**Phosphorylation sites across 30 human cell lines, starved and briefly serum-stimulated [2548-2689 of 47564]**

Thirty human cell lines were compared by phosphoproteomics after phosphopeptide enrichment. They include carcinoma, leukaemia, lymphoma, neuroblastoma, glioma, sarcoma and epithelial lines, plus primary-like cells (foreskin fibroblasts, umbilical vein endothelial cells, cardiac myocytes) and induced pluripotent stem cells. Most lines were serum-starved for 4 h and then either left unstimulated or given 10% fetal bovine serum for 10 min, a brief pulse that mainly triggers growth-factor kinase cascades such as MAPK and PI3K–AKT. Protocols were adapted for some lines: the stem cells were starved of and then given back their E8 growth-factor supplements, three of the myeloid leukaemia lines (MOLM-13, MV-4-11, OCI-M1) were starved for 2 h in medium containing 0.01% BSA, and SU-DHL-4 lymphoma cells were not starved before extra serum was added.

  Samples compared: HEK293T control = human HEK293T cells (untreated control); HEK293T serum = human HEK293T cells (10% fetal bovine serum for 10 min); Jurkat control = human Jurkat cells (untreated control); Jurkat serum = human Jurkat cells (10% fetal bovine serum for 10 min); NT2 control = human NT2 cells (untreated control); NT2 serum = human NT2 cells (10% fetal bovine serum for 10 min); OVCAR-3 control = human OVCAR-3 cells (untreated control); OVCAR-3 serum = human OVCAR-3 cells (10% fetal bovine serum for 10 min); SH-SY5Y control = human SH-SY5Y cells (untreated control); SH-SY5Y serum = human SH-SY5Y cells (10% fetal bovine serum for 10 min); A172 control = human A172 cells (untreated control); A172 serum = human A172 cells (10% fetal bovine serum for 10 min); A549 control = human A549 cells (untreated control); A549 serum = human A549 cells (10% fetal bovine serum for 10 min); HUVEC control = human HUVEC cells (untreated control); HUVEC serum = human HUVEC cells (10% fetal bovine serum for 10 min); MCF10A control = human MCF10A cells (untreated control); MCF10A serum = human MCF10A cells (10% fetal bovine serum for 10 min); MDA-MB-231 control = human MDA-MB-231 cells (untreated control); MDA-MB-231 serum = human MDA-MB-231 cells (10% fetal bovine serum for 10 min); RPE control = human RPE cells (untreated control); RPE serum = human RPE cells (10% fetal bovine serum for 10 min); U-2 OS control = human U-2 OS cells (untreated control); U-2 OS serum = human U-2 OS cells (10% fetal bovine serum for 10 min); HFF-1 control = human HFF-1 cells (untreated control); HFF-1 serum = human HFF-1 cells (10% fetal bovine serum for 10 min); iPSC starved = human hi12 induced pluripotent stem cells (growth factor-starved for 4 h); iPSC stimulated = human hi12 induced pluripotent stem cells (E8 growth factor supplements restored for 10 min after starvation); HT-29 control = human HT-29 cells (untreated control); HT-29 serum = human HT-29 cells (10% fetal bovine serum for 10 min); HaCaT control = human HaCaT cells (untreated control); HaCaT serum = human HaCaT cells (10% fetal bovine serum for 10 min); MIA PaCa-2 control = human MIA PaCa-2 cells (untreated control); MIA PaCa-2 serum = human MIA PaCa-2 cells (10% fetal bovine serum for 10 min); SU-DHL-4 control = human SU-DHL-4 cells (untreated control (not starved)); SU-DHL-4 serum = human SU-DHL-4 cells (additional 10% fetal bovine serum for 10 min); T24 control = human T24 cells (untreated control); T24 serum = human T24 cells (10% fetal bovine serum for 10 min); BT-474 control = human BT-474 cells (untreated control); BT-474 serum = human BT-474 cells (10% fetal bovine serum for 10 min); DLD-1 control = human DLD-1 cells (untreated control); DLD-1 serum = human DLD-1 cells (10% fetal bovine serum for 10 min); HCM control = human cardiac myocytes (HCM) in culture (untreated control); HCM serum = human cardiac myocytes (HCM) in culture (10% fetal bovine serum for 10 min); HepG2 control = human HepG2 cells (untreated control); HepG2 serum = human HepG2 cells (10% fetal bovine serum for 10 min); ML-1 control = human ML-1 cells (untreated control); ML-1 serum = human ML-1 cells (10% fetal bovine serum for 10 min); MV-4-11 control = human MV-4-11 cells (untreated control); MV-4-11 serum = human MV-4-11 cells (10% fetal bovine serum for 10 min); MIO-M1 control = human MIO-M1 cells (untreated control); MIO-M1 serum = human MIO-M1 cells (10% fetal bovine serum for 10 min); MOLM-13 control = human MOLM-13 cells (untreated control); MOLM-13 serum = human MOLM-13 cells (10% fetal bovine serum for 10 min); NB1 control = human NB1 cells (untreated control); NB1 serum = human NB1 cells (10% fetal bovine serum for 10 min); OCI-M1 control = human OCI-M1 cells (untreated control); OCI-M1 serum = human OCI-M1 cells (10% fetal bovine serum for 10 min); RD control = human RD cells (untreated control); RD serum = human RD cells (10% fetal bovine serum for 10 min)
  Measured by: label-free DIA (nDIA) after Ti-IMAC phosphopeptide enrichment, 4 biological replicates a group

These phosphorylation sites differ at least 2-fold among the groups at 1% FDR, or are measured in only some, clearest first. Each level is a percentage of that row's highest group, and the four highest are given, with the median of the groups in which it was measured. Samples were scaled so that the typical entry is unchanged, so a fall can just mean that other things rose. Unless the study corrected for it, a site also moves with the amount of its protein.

Gene	Site	Accession	Levels
IRS2	S577	Q9Y4H2	HFF-1 serum (100), ML-1 serum (80), RPE serum (62), ML-1 control (60), median of 54 (16)
VPS54	S8	Q9P1Q0	HCM serum (100), HFF-1 serum (98), HepG2 serum (94), DLD-1 serum (79), median of 54 (24)
CEP57	S53	Q86XR8	Jurkat serum (100), SU-DHL-4 control (58), Jurkat control (53), OCI-M1 control (51), median of 60 (14)
SMARCA4	T3	P51532	SH-SY5Y control (100), NT2 control (78), SU-DHL-4 serum (74), SH-SY5Y serum (66), median of 52 (18)
SV2A	S127	Q7L0J3	NT2 control (100), NT2 serum (45), HEK293T control (12), Jurkat control (11), median of 24 (3)
ATP2B4	S13	P23634	HFF-1 serum (100), HCM serum (81), HFF-1 control (68), HCM control (59), median of 46 (5)
TP73	S412	O15350	T24 serum (100), T24 control (72), HaCaT serum (28), ML-1 serum (23), median of 26 (2)
CAMSAP2	S970	Q08AD1	NB1 control (100), NB1 serum (71), SH-SY5Y control (47), A172 control (46), median of 46 (9)
ECT2	S866	Q9H8V3	BT-474 serum (100), BT-474 control (90), NB1 control (54), iPSC stimulated (54), median of 56 (26)
RANBP2	S1573	P49792	HT-29 control (100), HT-29 serum (88), Jurkat control (79), Jurkat serum (72), median of 58 (16)
MAP7D1	S254	Q3KQU3	HCM control (100), RD control (60), RD serum (45), HCM serum (39), median of 32 (15)
AHNAK	S18	Q09666	HFF-1 serum (100), HFF-1 control (83), MIO-M1 serum (47), HUVEC control (41), median of 44 (17)
HMGCS1	T476	Q01581	Jurkat serum (100), Jurkat control (61), iPSC stimulated (37), iPSC starved (28), median of 20 (7)
CDKN1B	S178	P46527	RPE control (100), RPE serum (89), ML-1 serum (62), A549 serum (62), median of 54 (12)
VAMP8	S55	Q9BV40	MV-4-11 control (100), MV-4-11 serum (84), MOLM-13 control (83), MOLM-13 serum (80), median of 36 (7)
MAP7	T277	Q14244	A549 control (100), A549 serum (94), iPSC stimulated (62), DLD-1 control (56), median of 32 (4)
EGFR	Y1172	P00533	MCF10A serum (100), MCF10A control (19), HaCaT control (11), A172 control (10), median of 36 (<1)
SCRIB	S1279	Q14160	HCM control (100), ML-1 control (92), HT-29 control (89), NB1 control (88), median of 50 (54)
DDX52	S22	Q9Y2R4	BT-474 serum (100), HaCaT serum (68), T24 serum (67), MIA PaCa-2 serum (59), median of 30 (10)
MORC2	S856	Q9Y6X9	OCI-M1 control (100), OCI-M1 serum (100), iPSC stimulated (52), NB1 control (40), median of 48 (13)
USP6NL	S716	Q92738	MCF10A control (100), HepG2 serum (94), DLD-1 serum (91), SH-SY5Y control (86), median of 56 (56)
HERC5	S28	Q9UII4	RD control (100), RD serum (95), ML-1 control (26), ML-1 serum (22), median of 32 (6)
BUD13	S391	Q9BRD0	SU-DHL-4 control (100), SU-DHL-4 serum (70), NT2 control (22), SH-SY5Y control (8), median of 36 (<1)
PTPN2	S52	P17706	DLD-1 control (100), DLD-1 serum (96), MOLM-13 control (76), MOLM-13 serum (76), median of 34 (16)
CGN	T34	Q9P2M7	iPSC starved (100), NT2 control (81), iPSC stimulated (77), NT2 serum (51), median of 30 (5)
NFATC2	S856	Q13469	SU-DHL-4 control (100), SU-DHL-4 serum (93), HepG2 serum (47), HepG2 control (44), median of 34 (5)
MAP3K3	S355	Q99759	HUVEC control (100), HUVEC serum (85), HFF-1 control (66), RPE control (57), median of 50 (9)
CDC42	T108	P60953	MCF10A control (100), MCF10A serum (96), NB1 control (54), HFF-1 control (33), median of 50 (8)
NFATC4	S217	Q14934	HFF-1 control (100), SU-DHL-4 serum (60), HFF-1 serum (54), SU-DHL-4 control (47), median of 42 (5)
C1QBP	S87	Q07021	OCI-M1 serum (100), OCI-M1 control (81), Jurkat serum (56), Jurkat control (45), median of 58 (10)
TMEM200A	S397	Q86VY9	DLD-1 control (100), DLD-1 serum (67), HCM control (26), HFF-1 control (24), median of 22 (4)
KSR1	T274	Q8IVT5	A549 control (100), HUVEC serum (89), HUVEC control (72), RPE control (70), median of 50 (12)
GSTA1	S202	P08263	HepG2 control (100), HepG2 serum (95), MIO-M1 serum (22), MIO-M1 control (18), median of 12 (<1)
TNRC6C	S924	Q9HCJ0	NB1 serum (100), NB1 control (90), Jurkat serum (70), Jurkat control (53), median of 56 (10)
SIPA1L3	S401	O60292	BT-474 serum (100), BT-474 control (96), RPE control (58), HUVEC control (51), median of 54 (13)
TNS1	S558	Q9HBL0	RPE serum (100), HCM serum (92), HFF-1 serum (63), MIO-M1 serum (35), median of 40 (6)
SSBP2	T333	P81877	HFF-1 serum (100), NB1 serum (94), SU-DHL-4 serum (74), HCM serum (70), median of 48 (11)
SYNJ1	S1345	O43426	A172 control (100), HFF-1 control (90), HUVEC control (80), HCM control (66), median of 54 (13)
EMSY	S238	Q7Z589	BT-474 serum (100), BT-474 control (96), OCI-M1 serum (94), OCI-M1 control (88), median of 60 (42)
PTPN23	S1133	Q9H3S7	HFF-1 serum (100), HFF-1 control (100), OVCAR-3 control (66), OVCAR-3 serum (65), median of 34 (24)
KSR1	S334	Q8IVT5	A549 control (100), HUVEC control (78), HCM control (71), A549 serum (64), median of 58 (10)
KRT1	S21	P04264	HaCaT control (100), HaCaT serum (67), BT-474 control (<1), BT-474 serum (<1), median of 10 (<1)
MFF	T138	Q9GZY8	A172 serum (100), MCF10A serum (93), NB1 serum (89), BT-474 serum (82), median of 56 (28)
IRS1	S629	P35568	MDA-MB-231 serum (100), MIA PaCa-2 serum (58), HFF-1 control (37), MDA-MB-231 control (35), median of 40 (10)
PAPOLA	S537	P51003	MIA PaCa-2 serum (100), MIA PaCa-2 control (85), MCF10A control (39), MCF10A serum (30), median of 58 (8)
DNMT3A	S105	Q9Y6K1	OVCAR-3 control (100), SH-SY5Y control (95), HEK293T control (87), NT2 control (76), median of 48 (2)
ZFP91	S85	Q96JP5	MIO-M1 control (100), MIO-M1 serum (88), BT-474 control (87), MV-4-11 serum (85), median of 28 (42)
BLOC1S4	S186	Q9NUP1	HCM serum (100), HFF-1 serum (89), HCM control (58), MIO-M1 serum (53), median of 46 (9)
GTSE1	S555	Q9NYZ3	Jurkat serum (100), Jurkat control (96), T24 control (83), HEK293T control (61), median of 56 (23)
ZMYM4	S1181	Q5VZL5	T24 serum (100), SU-DHL-4 control (68), OVCAR-3 serum (56), MCF10A serum (52), median of 54 (10)
EEPD1	S173	Q7L9B9	SU-DHL-4 control (100), SU-DHL-4 serum (82), MIO-M1 control (38), HT-29 control (37), median of 58 (9)
INPPL1	Y986	O15357	MV-4-11 serum (100), MV-4-11 control (93), MOLM-13 control (46), MOLM-13 serum (34), median of 54 (3)
MAP1B	S1625	P46821	NB1 control (100), NB1 serum (97), MIO-M1 control (95), MIO-M1 serum (88), median of 42 (28)
FKBP15	S1012	Q5T1M5	HCM serum (100), BT-474 serum (68), HCM control (67), BT-474 control (64), median of 54 (17)
CCDC88B	S436	A6NC98	MV-4-11 serum (100), MV-4-11 control (92), MOLM-13 serum (52), MOLM-13 control (45), median of 18 (5)
CCDC120	S360	Q96HB5	HT-29 serum (100), HaCaT control (98), HT-29 control (93), HaCaT serum (75), median of 46 (14)
RALGPS2	S296	Q86X27	SU-DHL-4 control (100), SU-DHL-4 serum (87), HFF-1 control (69), HFF-1 serum (46), median of 54 (10)
TRAK2	S84	O60296	HFF-1 serum (100), NB1 serum (86), HCM serum (71), NB1 control (71), median of 50 (7)
HDAC4	Y346	P56524	HCM serum (100), A172 control (55), A172 serum (54), HFF-1 control (54), median of 30 (7)
ZBTB5	S127	O15062	NB1 control (100), NB1 serum (89), MV-4-11 serum (30), MV-4-11 control (30), median of 54 (5)
SNTA1	S189	Q13424	A172 control (100), A172 serum (65), MIO-M1 control (48), ML-1 control (37), median of 56 (8)
ARFGEF3	S1991	Q5TH69	RD control (100), RD serum (97), HT-29 control (88), HT-29 serum (76), median of 44 (5)
ATRX	S1061	P46100	T24 serum (100), MIA PaCa-2 control (78), SH-SY5Y control (59), T24 control (51), median of 46 (2)
SIK3	S34	Q9Y2K2	SH-SY5Y control (100), SH-SY5Y serum (66), HaCaT control (58), MIO-M1 control (40), median of 60 (5)
KIAA1217	S1551	Q5T5P2	OVCAR-3 serum (100), MCF10A serum (70), HaCaT serum (55), OVCAR-3 control (53), median of 28 (5)
LIMCH1	S670	Q9UPQ0	NB1 control (100), NB1 serum (88), RD control (47), SH-SY5Y control (43), median of 46 (12)
PLEKHA4	S559	Q9H4M7	HCM control (100), HCM serum (81), HFF-1 control (56), MIA PaCa-2 control (40), median of 42 (6)
ZFHX3	S2226	Q15911	SH-SY5Y serum (100), SH-SY5Y control (92), NB1 control (32), A549 control (28), median of 40 (5)
RSF1	S392	Q96T23	OVCAR-3 serum (100), DLD-1 serum (62), U-2 OS serum (42), OCI-M1 serum (31), median of 44 (4)
LARP4B	S434	Q92615	OCI-M1 control (100), OCI-M1 serum (74), MDA-MB-231 control (51), OVCAR-3 control (49), median of 60 (11)
KIAA1549L	S1637	Q6ZVL6	T24 control (100), T24 serum (91), HUVEC serum (18), RPE control (15), median of 20 (2)
TJP2	T1131	Q9UDY2	T24 control (100), HaCaT control (91), HT-29 control (68), HaCaT serum (66), median of 56 (13)
PPP2R5A	Y474	Q15172	HFF-1 serum (100), HCM serum (68), NB1 serum (60), OVCAR-3 control (35), median of 52 (6)
SH3RF1	S735	Q7Z6J0	RPE serum (100), RPE control (82), HUVEC serum (72), MDA-MB-231 control (65), median of 54 (23)
FOXO3B	T117	A0A2Z4LIS9	BT-474 control (100), BT-474 serum (90), MIO-M1 serum (89), MIO-M1 control (67), median of 58 (6)
ZZEF1	S1464	O43149	HFF-1 serum (100), MCF10A control (96), HCM serum (89), HUVEC control (82), median of 40 (42)
ING5	S118	Q8WYH8	Jurkat control (100), MIA PaCa-2 control (72), MIA PaCa-2 serum (69), SU-DHL-4 serum (52), median of 52 (3)
PAPOLA	S545	P51003	MIA PaCa-2 serum (100), MIA PaCa-2 control (92), HaCaT control (89), HaCaT serum (77), median of 58 (45)
GPS1	T479	Q13098	HEK293T control (100), SH-SY5Y control (95), T24 control (76), OVCAR-3 control (71), median of 58 (4)
PALMD	S253	Q9NP74	HUVEC serum (100), HUVEC control (88), RPE control (26), RPE serum (24), median of 26 (6)
CHD1	S90	O14646	OCI-M1 control (100), iPSC stimulated (93), NT2 control (89), iPSC starved (87), median of 52 (47)
PRPF31	S451	Q8WWY3	HEK293T serum (100), HEK293T control (75), A172 control (71), BT-474 control (71), median of 34 (49)
CDCA5	S75	Q96FF9	BT-474 serum (100), NB1 serum (81), iPSC stimulated (71), BT-474 control (65), median of 60 (26)
CENPF	S3054	P49454	NB1 serum (100), NB1 control (95), BT-474 serum (67), MIO-M1 serum (60), median of 60 (28)
WIPF1	S340	O43516	MOLM-13 control (100), HCM control (76), MOLM-13 serum (71), MV-4-11 control (67), median of 38 (9)
TACC3	T590	Q9Y6A5	NB1 serum (100), OVCAR-3 serum (99), iPSC stimulated (76), NB1 control (66), median of 54 (20)
NRG1	S435	Q02297	MIO-M1 control (100), A549 control (83), HCM control (62), NB1 control (38), median of 28 (10)
MIOS	S766	Q9NXC5	NT2 control (100), NT2 serum (92), iPSC starved (86), iPSC stimulated (84), median of 56 (50)
KLF3	S101	P57682	HT-29 control (100), HT-29 serum (92), MCF10A control (67), HaCaT control (47), median of 46 (14)
DLG5	S1334	Q8TDM6	RPE control (100), HCM control (60), RPE serum (51), ML-1 control (35), median of 48 (11)
GIGYF1	S406	O75420	iPSC stimulated (100), NT2 serum (83), iPSC starved (70), MIA PaCa-2 control (50), median of 46 (21)
SNX16	S70	P57768	MDA-MB-231 control (100), ML-1 serum (94), ML-1 control (74), HFF-1 control (60), median of 52 (20)
NUCB1	T148	Q02818	HCM serum (100), HCM control (89), HFF-1 control (32), HFF-1 serum (26), median of 20 (1)
SSH1	S261	Q8WYL5	RPE control (100), RPE serum (87), HFF-1 control (65), HFF-1 serum (51), median of 36 (3)
CASP8AP2	S1278	Q9UKL3	SH-SY5Y serum (100), MDA-MB-231 serum (76), Jurkat control (69), Jurkat serum (61), median of 52 (17)
ARHGAP17	T628	Q68EM7	SH-SY5Y control (100), SH-SY5Y serum (70), Jurkat control (69), Jurkat serum (41), median of 52 (5)
ARHGAP17	T759	Q68EM7	HUVEC serum (100), HUVEC control (95), HFF-1 control (69), MV-4-11 control (65), median of 60 (25)
CCDC6	S351	Q16204	MIO-M1 serum (100), HFF-1 serum (96), HCM serum (88), HaCaT serum (88), median of 48 (17)
RENBP	S416	P51606	OCI-M1 serum (100), OCI-M1 control (91), ML-1 control (19), ML-1 serum (14), median of 26 (3)
AKAP1	S151	Q92667	HepG2 serum (100), HT-29 serum (60), HepG2 control (60), HT-29 control (56), median of 54 (18)
HDAC5	S661	Q9UQL6	MIO-M1 serum (100), NB1 serum (87), HFF-1 serum (86), HCM serum (81), median of 52 (12)
WDR44	S199	Q5JSH3	HUVEC control (100), HFF-1 control (85), HFF-1 serum (81), MIO-M1 serum (74), median of 42 (25)
LIG1	S141	P18858	U-2 OS serum (100), U-2 OS control (62), Jurkat serum (55), iPSC stimulated (49), median of 52 (5)
GPRIN1	T120	Q7Z2K8	NB1 serum (100), NB1 control (97), SH-SY5Y control (28), SH-SY5Y serum (21), median of 36 (4)
VEPH1	S353	Q14D04	HUVEC control (100), HUVEC serum (90), RPE serum (87), RPE control (82), median of 22 (2)
LCK	Y505	P06239	iPSC stimulated (100), iPSC starved (88), Jurkat serum (85), Jurkat control (60), median of 28 (2)
PLIN3	S217	O60664	HFF-1 serum (100), HFF-1 control (95), A172 serum (61), HCM serum (48), median of 40 (13)
ARHGAP29	S179	Q52LW3	OVCAR-3 serum (100), OVCAR-3 control (75), HUVEC serum (42), RPE serum (39), median of 24 (11)
SMIM1	S22	B2RUZ4	HepG2 serum (100), HepG2 control (94), MV-4-11 control (69), MV-4-11 serum (64), median of 28 (3)
CCDC88B	S1475	A6NC98	MV-4-11 serum (100), MV-4-11 control (82), SU-DHL-4 control (35), SU-DHL-4 serum (30), median of 12 (9)
SLF2	S21	Q8IX21	RD control (100), MDA-MB-231 control (53), RD serum (47), MDA-MB-231 serum (36), median of 54 (9)
ITPRID2	S1134	P28290	HUVEC serum (100), HUVEC control (93), MCF10A control (81), RPE control (64), median of 34 (43)
SVIL	S221	O95425	HCM serum (100), HCM control (91), RPE control (84), RPE serum (77), median of 58 (14)
HAUS6	S459	Q7Z4H7	Jurkat serum (100), Jurkat control (89), DLD-1 serum (87), MOLM-13 serum (81), median of 56 (35)
GBF1	S1299	Q92538	RPE serum (100), A172 serum (77), U-2 OS serum (52), A172 control (49), median of 60 (14)
CTNNAL1	S538	Q9UBT7	HepG2 control (100), HepG2 serum (88), RPE control (84), HCM control (69), median of 58 (28)
MINK1	S641	Q8N4C8	MCF10A serum (100), MCF10A control (92), HFF-1 serum (67), HaCaT serum (51), median of 60 (13)
TBC1D4	S566	O60343	MCF10A serum (100), MDA-MB-231 serum (99), MCF10A control (74), HEK293T serum (57), median of 58 (14)
FLNB	S983	O75369	MDA-MB-231 serum (100), MDA-MB-231 control (84), T24 control (47), HaCaT serum (45), median of 56 (19)
KMT2B	T172	Q9UMN6	NB1 control (100), NB1 serum (96), MV-4-11 control (83), OCI-M1 control (83), median of 52 (13)
RPS6KA1	T359	Q15418	MCF10A serum (100), OVCAR-3 serum (59), U-2 OS serum (58), T24 serum (38), median of 40 (2)
KRI1	S639	Q8N9T8	OCI-M1 serum (100), OCI-M1 control (98), Jurkat serum (54), U-2 OS serum (36), median of 54 (8)
KIF1B	S1641	O60333	HT-29 serum (100), OVCAR-3 control (36), HT-29 control (33), RPE serum (33), median of 24 (4)
APBA3	S9	O96018	A172 control (100), A172 serum (85), MDA-MB-231 control (46), iPSC stimulated (32), median of 40 (10)
MPRIP	S326	Q6WCQ1	A549 control (100), A549 serum (95), A172 control (38), A172 serum (37), median of 34 (10)
MTX3	S284	Q5HYI7	SH-SY5Y control (100), SH-SY5Y serum (63), OVCAR-3 control (36), OVCAR-3 serum (28), median of 58 (7)
CDC42EP4	S18	Q9H3Q1	ML-1 serum (100), HFF-1 serum (89), ML-1 control (83), HFF-1 control (56), median of 54 (27)
PRP4K	S578	Q13523	Jurkat control (100), Jurkat serum (81), MOLM-13 serum (59), HepG2 serum (58), median of 42 (9)
ITPRID2	S1161	P28290	HUVEC serum (100), RPE serum (88), A172 serum (71), HUVEC control (64), median of 46 (16)
CGN	S140	Q9P2M7	NT2 control (100), iPSC starved (99), OVCAR-3 control (88), iPSC stimulated (86), median of 38 (8)
RRP1	S383	P56182	HEK293T control (100), Jurkat control (94), NT2 control (88), OCI-M1 control (87), median of 60 (12)
PCK2	S304	Q16822	HepG2 serum (100), HepG2 control (71), BT-474 control (17), BT-474 serum (13), median of 24 (2)
SASH1	S486	O94885	HUVEC serum (100), HFF-1 serum (87), MV-4-11 serum (76), MOLM-13 control (72), median of 48 (5)
TGFBR2	S486	P37173	HCM control (100), HCM serum (54), HepG2 serum (52), HepG2 control (48), median of 26 (4)
CDC25B	S91	P30305	T24 control (100), T24 serum (62), NB1 serum (61), MIO-M1 serum (53), median of 28 (15)
AHNAK	S5851	Q09666	HaCaT control (100), HFF-1 control (91), HaCaT serum (49), RPE control (42), median of 48 (19)
STAT5A	S193	P42229	OCI-M1 serum (100), OCI-M1 control (99), MOLM-13 serum (21), MOLM-13 control (21), median of 32 (2)
ANKRD11	S1814	Q6UB99	MIO-M1 serum (100), RPE serum (78), MCF10A serum (77), SH-SY5Y serum (63), median of 60 (10)
SPTBN1	S446	Q01082	HepG2 control (100), HepG2 serum (88), HCM control (68), HUVEC serum (35), median of 34 (4)
MYC	T73	P01106	Jurkat control (100), Jurkat serum (91), MV-4-11 serum (61), MV-4-11 control (59), median of 50 (12)
PPIG	S687	Q13427	SU-DHL-4 control (100), HaCaT control (95), SU-DHL-4 serum (85), HaCaT serum (74), median of 54 (5)
ANK3	S4229	Q12955	BT-474 control (100), BT-474 serum (97), OVCAR-3 control (60), OVCAR-3 serum (59), median of 32 (6)